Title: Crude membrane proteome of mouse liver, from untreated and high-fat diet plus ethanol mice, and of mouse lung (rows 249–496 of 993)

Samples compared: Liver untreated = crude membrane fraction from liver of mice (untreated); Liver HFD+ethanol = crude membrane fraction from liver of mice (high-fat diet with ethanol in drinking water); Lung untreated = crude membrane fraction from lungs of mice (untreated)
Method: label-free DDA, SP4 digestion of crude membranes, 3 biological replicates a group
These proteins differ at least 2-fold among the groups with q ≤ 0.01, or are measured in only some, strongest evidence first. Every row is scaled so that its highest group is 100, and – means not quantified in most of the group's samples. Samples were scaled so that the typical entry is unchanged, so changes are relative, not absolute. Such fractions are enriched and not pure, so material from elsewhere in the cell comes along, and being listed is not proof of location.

Slc35b2 [Q91ZN5]  Liver untreated = 90, Liver HFD+ethanol = 100, Lung untreated = 16
Flnb [Q80X90]  Liver untreated = 17, Liver HFD+ethanol = 9, Lung untreated = 100
Pced1b [Q8BGX1]  Liver untreated = 100, Liver HFD+ethanol = 65, Lung untreated = 12
Dhrs1 [Q99L04]  Liver untreated = 46, Liver HFD+ethanol = 100, Lung untreated = 17
Gstp1/Gstp2 [P19157]  Liver untreated = 56, Liver HFD+ethanol = 100, Lung untreated = 14
Eng [Q63961]  Liver untreated = 4, Liver HFD+ethanol = 12, Lung untreated = 100
P2ry12 [Q9CPV9]  Liver untreated = 100, Liver HFD+ethanol = 65, Lung untreated = 15
Srsf1 [Q6PDM2]  Liver untreated = 23, Liver HFD+ethanol = 8, Lung untreated = 100
Hr [Q61645]  Liver untreated = 100, Liver HFD+ethanol = 73, Lung untreated = 12
Entpd1 [P55772]  Liver untreated = –, Liver HFD+ethanol = 6, Lung untreated = 100
Coro1a [O89053]  Liver untreated = 6, Liver HFD+ethanol = 76, Lung untreated = 100
Cyp2b10 [P12791]  Liver untreated = 13, Liver HFD+ethanol = 11, Lung untreated = 100
Cryz [P47199]  Liver untreated = 100, Liver HFD+ethanol = 37, Lung untreated = 8
Cyp2a5 [P20852]  Liver untreated = 79, Liver HFD+ethanol = 100, Lung untreated = 14
Eci2 [Q9WUR2]  Liver untreated = 100, Liver HFD+ethanol = 53, Lung untreated = 11
Clu [Q06890]  Liver untreated = 14, Liver HFD+ethanol = 42, Lung untreated = 100
Epb41 [P48193]  Liver untreated = 6, Liver HFD+ethanol = 5, Lung untreated = 100
Skint9 [A7TZG3]  Liver untreated = 18, Liver HFD+ethanol = 8, Lung untreated = 100
Actr1b [Q8R5C5]  Liver untreated = 10, Liver HFD+ethanol = 10, Lung untreated = 100
Septin7 [O55131]  Liver untreated = 13, Liver HFD+ethanol = 21, Lung untreated = 100
Dpp4 [P28843]  Liver untreated = 14, Liver HFD+ethanol = 11, Lung untreated = 100
Cltc [Q68FD5]  Liver untreated = 38, Liver HFD+ethanol = 14, Lung untreated = 100
Cd47 [Q61735]  Liver untreated = –, Liver HFD+ethanol = 10, Lung untreated = 100
Crnkl1 [P63154]  Liver untreated = 100, Liver HFD+ethanol = 93, Lung untreated = 20
Mug1 [P28665]  Liver untreated = 23, Liver HFD+ethanol = 100, Lung untreated = 10
Abcd3 [P55096]  Liver untreated = 100, Liver HFD+ethanol = 51, Lung untreated = 14
Prdx1 [P35700]  Liver untreated = 100, Liver HFD+ethanol = 71, Lung untreated = 18
Ddr1 [Q03146]  Liver untreated = 100, Liver HFD+ethanol = 72, Lung untreated = 14
Stk10 [O55098]  Liver untreated = 100, Liver HFD+ethanol = 78, Lung untreated = 13
Dctn2 [Q99KJ8]  Liver untreated = –, Liver HFD+ethanol = 7, Lung untreated = 100
Ly6a [P05533]  Liver untreated = –, Liver HFD+ethanol = 7, Lung untreated = 100
Syt7 [Q9R0N7]  Liver untreated = 99, Liver HFD+ethanol = 100, Lung untreated = 14
Tagln2 [Q9WVA4]  Liver untreated = 9, Liver HFD+ethanol = 24, Lung untreated = 100
Ndufa8 [Q9DCJ5]  Liver untreated = 100, Liver HFD+ethanol = 84, Lung untreated = 18
Col6a5 [A6H584]  Liver untreated = 100, Liver HFD+ethanol = 88, Lung untreated = 20
Cd82 [P40237]  Liver untreated = 15, Liver HFD+ethanol = 25, Lung untreated = 100
Hnrnpc [Q9Z204]  Liver untreated = 13, Liver HFD+ethanol = 10, Lung untreated = 100
Rpl11 [Q9CXW4]  Liver untreated = 75, Liver HFD+ethanol = 19, Lung untreated = 100
Mtatp8 [P03930]  Liver untreated = 100, Liver HFD+ethanol = 59, Lung untreated = 9
H2bc1 [P70696]  Liver untreated = 9, Liver HFD+ethanol = 10, Lung untreated = 100
Csnk2b [P67871]  Liver untreated = 100, Liver HFD+ethanol = 79, Lung untreated = 15
Lmnb2 [P21619]  Liver untreated = 12, Liver HFD+ethanol = –, Lung untreated = 100
Gnas [P63094]  Liver untreated = 11, Liver HFD+ethanol = 10, Lung untreated = 100
Anxa4 [P97429]  Liver untreated = 9, Liver HFD+ethanol = 17, Lung untreated = 100
Amdhd1 [Q9DBA8]  Liver untreated = 100, Liver HFD+ethanol = 67, Lung untreated = 11
Itgav [P43406]  Liver untreated = 16, Liver HFD+ethanol = 33, Lung untreated = 100
Asah1 [Q9WV54]  Liver untreated = 15, Liver HFD+ethanol = 100, Lung untreated = 35
Lgals9 [O08573]  Liver untreated = 100, Liver HFD+ethanol = 45, Lung untreated = 14
Hsd17b4 [P51660]  Liver untreated = 100, Liver HFD+ethanol = 86, Lung untreated = 18
Prr11 [Q8BHE0]  Liver untreated = 100, Liver HFD+ethanol = 52, Lung untreated = 14
Mal2 [Q8BI08]  Liver untreated = 9, Liver HFD+ethanol = 8, Lung untreated = 100
Tcirg1 [Q9JHF5]  Liver untreated = 11, Liver HFD+ethanol = 100, Lung untreated = 34
Scn9a [Q62205]  Liver untreated = 100, Liver HFD+ethanol = 83, Lung untreated = 23
P4hb [P09103]  Liver untreated = 100, Liver HFD+ethanol = 91, Lung untreated = 17
Dctn1 [O08788]  Liver untreated = 6, Liver HFD+ethanol = –, Lung untreated = 100
Crls1 [Q80ZM8]  Liver untreated = 100, Liver HFD+ethanol = 71, Lung untreated = 15
Myl6 [Q60605]  Liver untreated = 19, Liver HFD+ethanol = 24, Lung untreated = 100
Tkt [P40142]  Liver untreated = 100, Liver HFD+ethanol = 93, Lung untreated = 23
Hnrnpa1 [P49312]  Liver untreated = 7, Liver HFD+ethanol = 10, Lung untreated = 100
Rab11b/Rab11a [P46638]  Liver untreated = 22, Liver HFD+ethanol = 29, Lung untreated = 100
Tardbp [Q921F2]  Liver untreated = 12, Liver HFD+ethanol = 38, Lung untreated = 100
Akr1b1 [P45376]  Liver untreated = 12, Liver HFD+ethanol = 10, Lung untreated = 100
Rap1b [Q99JI6]  Liver untreated = 19, Liver HFD+ethanol = 33, Lung untreated = 100
Cmklr2 [Q8K087]  Liver untreated = 100, Liver HFD+ethanol = 63, Lung untreated = 17
Fads2 [Q9Z0R9]  Liver untreated = 100, Liver HFD+ethanol = 37, Lung untreated = 14
Camp [P51437]  Liver untreated = –, Liver HFD+ethanol = 13, Lung untreated = 100
Rpl27a [P14115]  Liver untreated = 100, Liver HFD+ethanol = –, Lung untreated = 9
Cyp2c54 [Q6XVG2]  Liver untreated = 100, Liver HFD+ethanol = 13, Lung untreated = –
Ssb [P32067]  Liver untreated = 12, Liver HFD+ethanol = 10, Lung untreated = 100
Csk [P41241]  Liver untreated = 100, Liver HFD+ethanol = 83, Lung untreated = 20
Fech/Hrh3 [P22315]  Liver untreated = 65, Liver HFD+ethanol = 100, Lung untreated = 18
Rab7a [P51150]  Liver untreated = 18, Liver HFD+ethanol = 31, Lung untreated = 100
Hnrnpk [P61979]  Liver untreated = 40, Liver HFD+ethanol = 22, Lung untreated = 100
Stom [P54116]  Liver untreated = 14, Liver HFD+ethanol = 28, Lung untreated = 100
Ppp1cb [P62141]  Liver untreated = 10, Liver HFD+ethanol = 16, Lung untreated = 100
Sfxn1 [Q99JR1]  Liver untreated = 100, Liver HFD+ethanol = 70, Lung untreated = 18
Depdc5 [P61460]  Liver untreated = 97, Liver HFD+ethanol = 100, Lung untreated = 23
Atad3a [Q925I1]  Liver untreated = 100, Liver HFD+ethanol = 57, Lung untreated = 19
Apoa4 [P06728]  Liver untreated = 16, Liver HFD+ethanol = 100, Lung untreated = 82
Atp11c [Q9QZW0]  Liver untreated = 89, Liver HFD+ethanol = 100, Lung untreated = 14
Ano6 [Q6P9J9]  Liver untreated = –, Liver HFD+ethanol = 10, Lung untreated = 100
Rps6 [P62754]  Liver untreated = 100, Liver HFD+ethanol = 17, Lung untreated = 78
Hnrnpa3 [Q8BG05]  Liver untreated = 25, Liver HFD+ethanol = 21, Lung untreated = 100
Ifitm3 [Q9CQW9]  Liver untreated = 20, Liver HFD+ethanol = 44, Lung untreated = 100
Tubb4b [P68372]  Liver untreated = 27, Liver HFD+ethanol = 17, Lung untreated = 100
Timm13 [P62075]  Liver untreated = 100, Liver HFD+ethanol = 77, Lung untreated = 13
Spata45 [Q9CVW4]  Liver untreated = 23, Liver HFD+ethanol = 17, Lung untreated = 100
Atp2a2 [O55143]  Liver untreated = 22, Liver HFD+ethanol = 27, Lung untreated = 100
Ppp2r2b [Q6ZWR4]  Liver untreated = 100, Liver HFD+ethanol = 45, Lung untreated = 15
Bst2 [Q8R2Q8]  Liver untreated = 15, Liver HFD+ethanol = 54, Lung untreated = 100
Rps27 [A0A0G2JG29]  Liver untreated = 100, Liver HFD+ethanol = 58, Lung untreated = 16
Glmn [Q8BZM1]  Liver untreated = 15, Liver HFD+ethanol = 48, Lung untreated = 100
Pigr [O70570]  Liver untreated = 59, Liver HFD+ethanol = 100, Lung untreated = 8
Tuba1b [P05213]  Liver untreated = 23, Liver HFD+ethanol = 17, Lung untreated = 100
Esyt2 [Q3TZZ7]  Liver untreated = 10, Liver HFD+ethanol = –, Lung untreated = 100
Shisa3 [Q3UPR0]  Liver untreated = 100, Liver HFD+ethanol = 94, Lung untreated = 9
Ces3a [Q63880]  Liver untreated = 100, Liver HFD+ethanol = 88, Lung untreated = 24
Gpr26 [Q8BZA7]  Liver untreated = 100, Liver HFD+ethanol = 68, Lung untreated = 17
Ctsb [P10605]  Liver untreated = 52, Liver HFD+ethanol = 100, Lung untreated = 21
Mvp [Q9EQK5]  Liver untreated = 15, Liver HFD+ethanol = 100, Lung untreated = 86
Hnrnpr [Q8VHM5]  Liver untreated = 19, Liver HFD+ethanol = 19, Lung untreated = 100
Dbi [P31786]  Liver untreated = 100, Liver HFD+ethanol = 21, Lung untreated = –
Aldh3a2 [P47740]  Liver untreated = 100, Liver HFD+ethanol = 85, Lung untreated = 24
Pdia4 [P08003]  Liver untreated = 89, Liver HFD+ethanol = 100, Lung untreated = 21
Clic1 [Q9Z1Q5]  Liver untreated = 17, Liver HFD+ethanol = 34, Lung untreated = 100
Gnb2 [P62880]  Liver untreated = 21, Liver HFD+ethanol = 32, Lung untreated = 100
Rpl7a [P12970]  Liver untreated = 100, Liver HFD+ethanol = 21, Lung untreated = 63
Copb1 [Q9JIF7]  Liver untreated = 19, Liver HFD+ethanol = 13, Lung untreated = 100
Spr [Q64105]  Liver untreated = 100, Liver HFD+ethanol = 78, Lung untreated = 22
S100a10 [P08207]  Liver untreated = 8, Liver HFD+ethanol = 13, Lung untreated = 100
Hnrnpa2b1 [O88569]  Liver untreated = 25, Liver HFD+ethanol = 31, Lung untreated = 100
Canx [P35564]  Liver untreated = 25, Liver HFD+ethanol = 40, Lung untreated = 100
Mxd4 [Q60948]  Liver untreated = 100, Liver HFD+ethanol = 79, Lung untreated = 26
Gna11 [P21278]  Liver untreated = –, Liver HFD+ethanol = 12, Lung untreated = 100
Psmb8 [P28063]  Liver untreated = 15, Liver HFD+ethanol = 100, Lung untreated = 53
Rpl13 [P47963]  Liver untreated = 100, Liver HFD+ethanol = 18, Lung untreated = 65
Or5p51 [Q8VF65]  Liver untreated = 98, Liver HFD+ethanol = 100, Lung untreated = 22
Cd9 [P40240]  Liver untreated = –, Liver HFD+ethanol = 7, Lung untreated = 100
Col26a1 [Q91VF6]  Liver untreated = 100, Liver HFD+ethanol = 89, Lung untreated = 22
Ecrg4 [Q99LS0]  Liver untreated = 100, Liver HFD+ethanol = 86, Lung untreated = 22
Ap2a1 [P17426]  Liver untreated = 12, Liver HFD+ethanol = –, Lung untreated = 100
Hsd17b8 [P50171]  Liver untreated = 100, Liver HFD+ethanol = 78, Lung untreated = 20
Atp1b3 [P97370]  Liver untreated = 14, Liver HFD+ethanol = 21, Lung untreated = 100
H1-4 [P43274]  Liver untreated = 35, Liver HFD+ethanol = 15, Lung untreated = 100
Stt3b [Q3TDQ1]  Liver untreated = 16, Liver HFD+ethanol = –, Lung untreated = 100
Rab6a [P35279]  Liver untreated = 23, Liver HFD+ethanol = 28, Lung untreated = 100
Foxl1 [Q64731]  Liver untreated = 100, Liver HFD+ethanol = 76, Lung untreated = 19
Capzb [A2AMW0]  Liver untreated = 18, Liver HFD+ethanol = 34, Lung untreated = 100
Akt3 [Q9WUA6]  Liver untreated = 100, Liver HFD+ethanol = 85, Lung untreated = 24
Gapdh [P16858]  Liver untreated = 100, Liver HFD+ethanol = 71, Lung untreated = 25
Ap2a2 [P17427]  Liver untreated = 55, Liver HFD+ethanol = 24, Lung untreated = 100
Rpl12 [P35979]  Liver untreated = 71, Liver HFD+ethanol = 25, Lung untreated = 100
Gpi [P06745]  Liver untreated = 80, Liver HFD+ethanol = 100, Lung untreated = 21
Slc25a12 [Q8BH59]  Liver untreated = 20, Liver HFD+ethanol = 34, Lung untreated = 100
Gnmt [Q9QXF8]  Liver untreated = 100, Liver HFD+ethanol = 22, Lung untreated = –
St13 [Q99L47]  Liver untreated = 83, Liver HFD+ethanol = 100, Lung untreated = 13
Arl8a [Q8VEH3]  Liver untreated = 17, Liver HFD+ethanol = 38, Lung untreated = 100
Batf3 [Q9D275]  Liver untreated = 100, Liver HFD+ethanol = 64, Lung untreated = 14
Qdpr [Q8BVI4]  Liver untreated = 100, Liver HFD+ethanol = 24, Lung untreated = –
Rpl18 [P35980]  Liver untreated = 100, Liver HFD+ethanol = 20, Lung untreated = 45
Fkbp2 [P45878]  Liver untreated = 100, Liver HFD+ethanol = 96, Lung untreated = 22
Pebp1 [P70296]  Liver untreated = 100, Liver HFD+ethanol = 53, Lung untreated = 12
Rps26 [P62855]  Liver untreated = 100, Liver HFD+ethanol = 17, Lung untreated = –
Rpl10/Rpl10l [Q6ZWV3]  Liver untreated = 100, Liver HFD+ethanol = 19, Lung untreated = 28
Rmdn3 [Q3UJU9]  Liver untreated = 100, Liver HFD+ethanol = 55, Lung untreated = 19
Rdh11 [Q9QYF1]  Liver untreated = 100, Liver HFD+ethanol = 15, Lung untreated = 51
Chit1 [Q9D7Q1]  Liver untreated = 100, Liver HFD+ethanol = 89, Lung untreated = 26
Pkm [P52480]  Liver untreated = 11, Liver HFD+ethanol = 37, Lung untreated = 100
Cald1 [Q8VCQ8]  Liver untreated = 23, Liver HFD+ethanol = 37, Lung untreated = 100
Arf1/Arf3/Arf2 [P84078]  Liver untreated = 23, Liver HFD+ethanol = 25, Lung untreated = 100
Prkar1a [Q9DBC7]  Liver untreated = 18, Liver HFD+ethanol = 27, Lung untreated = 100
Ttc36 [Q8VBW8]  Liver untreated = 100, Liver HFD+ethanol = 57, Lung untreated = 12
Nid1 [P10493]  Liver untreated = 22, Liver HFD+ethanol = –, Lung untreated = 100
Rac1/Rac3 [P63001]  Liver untreated = 21, Liver HFD+ethanol = 28, Lung untreated = 100
Ndufb7 [Q9CR61]  Liver untreated = 100, Liver HFD+ethanol = 78, Lung untreated = 22
Gc [P21614]  Liver untreated = 100, Liver HFD+ethanol = 86, Lung untreated = 21
Fra10ac1 [Q8BP78]  Liver untreated = 100, Liver HFD+ethanol = 77, Lung untreated = 16
Hdlbp [Q8VDJ3]  Liver untreated = 100, Liver HFD+ethanol = 29, Lung untreated = 22
Stx12 [Q9ER00]  Liver untreated = 24, Liver HFD+ethanol = 37, Lung untreated = 100
Rab2a [P53994]  Liver untreated = 22, Liver HFD+ethanol = 29, Lung untreated = 100
Snx2 [Q9CWK8]  Liver untreated = 27, Liver HFD+ethanol = 37, Lung untreated = 100
Rpl5 [P47962]  Liver untreated = 80, Liver HFD+ethanol = 23, Lung untreated = 100
Gpr4 [Q8BUD0]  Liver untreated = 23, Liver HFD+ethanol = 100, Lung untreated = 79
Gpx1 [P11352]  Liver untreated = 94, Liver HFD+ethanol = 100, Lung untreated = 26
Ephx1 [Q9D379]  Liver untreated = 25, Liver HFD+ethanol = 100, Lung untreated = 45
Fn1 [P11276]  Liver untreated = 40, Liver HFD+ethanol = 14, Lung untreated = 100
Ndufb10 [Q9DCS9]  Liver untreated = 100, Liver HFD+ethanol = 75, Lung untreated = 27
Atox1 [O08997]  Liver untreated = 95, Liver HFD+ethanol = 100, Lung untreated = 12
Cd302 [Q9DCG2]  Liver untreated = 59, Liver HFD+ethanol = 100, Lung untreated = 16
Acsl5 [Q8JZR0]  Liver untreated = 100, Liver HFD+ethanol = 59, Lung untreated = 22
Acsl1 [P41216]  Liver untreated = 100, Liver HFD+ethanol = 75, Lung untreated = 28
Rpl17 [Q9CPR4]  Liver untreated = 100, Liver HFD+ethanol = 24, Lung untreated = 79
Rps24 [P62849]  Liver untreated = 100, Liver HFD+ethanol = 24, Lung untreated = 33
Rps13 [P62301]  Liver untreated = 95, Liver HFD+ethanol = 26, Lung untreated = 100
Ndufb9 [Q9CQJ8]  Liver untreated = 100, Liver HFD+ethanol = 78, Lung untreated = 27
Atp5a1 [D3Z6F5]  Liver untreated = 100, Liver HFD+ethanol = 46, Lung untreated = 11
Rps18 [P62270]  Liver untreated = 81, Liver HFD+ethanol = 26, Lung untreated = 100
Ldha [P06151]  Liver untreated = 92, Liver HFD+ethanol = 100, Lung untreated = 30
Septin2 [P42208]  Liver untreated = 16, Liver HFD+ethanol = 26, Lung untreated = 100
Ebf2 [O08792]  Liver untreated = 100, Liver HFD+ethanol = 52, Lung untreated = 17
Rpl10a [P53026]  Liver untreated = 100, Liver HFD+ethanol = 24, Lung untreated = 100
Srsf2 [Q62093]  Liver untreated = 20, Liver HFD+ethanol = –, Lung untreated = 100
Rps3 [P62908]  Liver untreated = 100, Liver HFD+ethanol = 31, Lung untreated = 100
Glis2 [Q8VDL9]  Liver untreated = 74, Liver HFD+ethanol = 100, Lung untreated = 27
Scamp3 [O35609]  Liver untreated = 16, Liver HFD+ethanol = 28, Lung untreated = 100
Rack1 [P68040]  Liver untreated = 100, Liver HFD+ethanol = 36, Lung untreated = 21
Reep5 [Q60870]  Liver untreated = 11, Liver HFD+ethanol = 48, Lung untreated = 100
Mttp [O08601]  Liver untreated = 100, Liver HFD+ethanol = 77, Lung untreated = 12
H1-6 [Q07133]  Liver untreated = 57, Liver HFD+ethanol = 10, Lung untreated = 100
Rpl14 [Q9CR57]  Liver untreated = 100, Liver HFD+ethanol = 24, Lung untreated = 28
Ces1d [Q8VCT4]  Liver untreated = 100, Liver HFD+ethanol = 70, Lung untreated = 27
Rpl23 [P62830]  Liver untreated = 100, Liver HFD+ethanol = 21, Lung untreated = 30
Rpl23a [P62751]  Liver untreated = 100, Liver HFD+ethanol = 15, Lung untreated = 81
Rps25 [P62852]  Liver untreated = 70, Liver HFD+ethanol = 29, Lung untreated = 100
Taldo1 [Q93092]  Liver untreated = 100, Liver HFD+ethanol = 65, Lung untreated = 12
Nucb1 [Q02819]  Liver untreated = 55, Liver HFD+ethanol = 100, Lung untreated = 22
Ruvbl1 [P60122]  Liver untreated = 20, Liver HFD+ethanol = 22, Lung untreated = 100
Ctnnb1 [Q02248]  Liver untreated = 45, Liver HFD+ethanol = 19, Lung untreated = 100
M6pr [P24668]  Liver untreated = 18, Liver HFD+ethanol = 24, Lung untreated = 100
Atp6v0a1 [Q9Z1G4]  Liver untreated = 13, Liver HFD+ethanol = 35, Lung untreated = 100
Ndufa7 [Q9Z1P6]  Liver untreated = 100, Liver HFD+ethanol = 50, Lung untreated = 16
Trim28 [Q62318]  Liver untreated = 19, Liver HFD+ethanol = –, Lung untreated = 100
Rps8 [P62242]  Liver untreated = 100, Liver HFD+ethanol = 29, Lung untreated = 43
Adh5 [P28474]  Liver untreated = 100, Liver HFD+ethanol = 62, Lung untreated = 14
Plg [P20918]  Liver untreated = 21, Liver HFD+ethanol = 20, Lung untreated = 100
Kras [P32883]  Liver untreated = 19, Liver HFD+ethanol = 30, Lung untreated = 100
Gale [Q8R059]  Liver untreated = 72, Liver HFD+ethanol = 100, Lung untreated = 30
Pdcd6ip [Q9WU78]  Liver untreated = 46, Liver HFD+ethanol = 21, Lung untreated = 100
Prdx2 [Q61171]  Liver untreated = 100, Liver HFD+ethanol = 67, Lung untreated = 28
Flot2 [Q60634]  Liver untreated = 16, Liver HFD+ethanol = 33, Lung untreated = 100
Rps16 [P14131]  Liver untreated = 100, Liver HFD+ethanol = 28, Lung untreated = 66
Rpl3 [P27659]  Liver untreated = 100, Liver HFD+ethanol = 27, Lung untreated = 35
Naa10 [Q9QY36]  Liver untreated = –, Liver HFD+ethanol = 18, Lung untreated = 100
Rmdn1 [Q9DCV4]  Liver untreated = 100, Liver HFD+ethanol = 71, Lung untreated = 18
Elovl4 [Q9EQC4]  Liver untreated = 100, Liver HFD+ethanol = 27, Lung untreated = 40
Sec23a [Q01405]  Liver untreated = 100, Liver HFD+ethanol = 95, Lung untreated = 31
Asic4 [Q7TNS7]  Liver untreated = 100, Liver HFD+ethanol = 93, Lung untreated = 34
Ube2v2 [Q9D2M8]  Liver untreated = 100, Liver HFD+ethanol = 72, Lung untreated = 25
Sec11a [Q9R0P6]  Liver untreated = 18, Liver HFD+ethanol = 14, Lung untreated = 100
Rpl27 [P61358]  Liver untreated = 100, Liver HFD+ethanol = 24, Lung untreated = 45
Get3 [O54984]  Liver untreated = 18, Liver HFD+ethanol = 31, Lung untreated = 100
Apoa2 [P09813]  Liver untreated = 25, Liver HFD+ethanol = 31, Lung untreated = 100
Slc3a2 [P10852]  Liver untreated = –, Liver HFD+ethanol = 25, Lung untreated = 100
Vwf [Q8CIZ8]  Liver untreated = 13, Liver HFD+ethanol = –, Lung untreated = 100
Naaladl1 [Q7M758]  Liver untreated = 100, Liver HFD+ethanol = 65, Lung untreated = 29
Hsd17b11 [Q9EQ06]  Liver untreated = 25, Liver HFD+ethanol = 60, Lung untreated = 100
Apoe [P08226]  Liver untreated = 66, Liver HFD+ethanol = 100, Lung untreated = 28
Rplp1 [P47955]  Liver untreated = 100, Liver HFD+ethanol = 85, Lung untreated = 23
Akirin2 [B1AXD8]  Liver untreated = 100, Liver HFD+ethanol = 85, Lung untreated = 32
Rpl35 [Q6ZWV7]  Liver untreated = 100, Liver HFD+ethanol = 25, Lung untreated = 65
Nufip1 [Q9QXX8]  Liver untreated = 100, Liver HFD+ethanol = 30, Lung untreated = 43
Mtarc2 [Q922Q1]  Liver untreated = 100, Liver HFD+ethanol = 61, Lung untreated = 34
Selenbp1/Selenbp2 [P17563]  Liver untreated = 100, Liver HFD+ethanol = 56, Lung untreated = 29
Ywhaz [P63101]  Liver untreated = 37, Liver HFD+ethanol = 31, Lung untreated = 100
Hsd17b6 [Q9R092]  Liver untreated = 22, Liver HFD+ethanol = 100, Lung untreated = –
Snx1 [Q9WV80]  Liver untreated = –, Liver HFD+ethanol = 29, Lung untreated = 100
Gstk1 [Q9DCM2]  Liver untreated = 100, Liver HFD+ethanol = 61, Lung untreated = 29
Gsta1/Gsta2 [P13745]  Liver untreated = 16, Liver HFD+ethanol = 100, Lung untreated = –
Dhcr7 [O88455]  Liver untreated = 100, Liver HFD+ethanol = –, Lung untreated = 20
Pzp [Q61838]  Liver untreated = 29, Liver HFD+ethanol = 75, Lung untreated = 100
Gstt1 [Q64471]  Liver untreated = 100, Liver HFD+ethanol = 63, Lung untreated = 17
Rpl22 [P67984]  Liver untreated = 100, Liver HFD+ethanol = 20, Lung untreated = 65
Rhoa [Q9QUI0]  Liver untreated = 33, Liver HFD+ethanol = 38, Lung untreated = 100
Gsta4 [P24472]  Liver untreated = 70, Liver HFD+ethanol = 100, Lung untreated = 17
Aadacl4fm1 [Q8BM81]  Liver untreated = 100, Liver HFD+ethanol = 16, Lung untreated = –
Nherf1 [P70441]  Liver untreated = 100, Liver HFD+ethanol = 50, Lung untreated = 30
Dazap2 [Q9DCP9]  Liver untreated = 100, Liver HFD+ethanol = 42, Lung untreated = 18
Tm9sf2 [P58021]  Liver untreated = 20, Liver HFD+ethanol = 39, Lung untreated = 100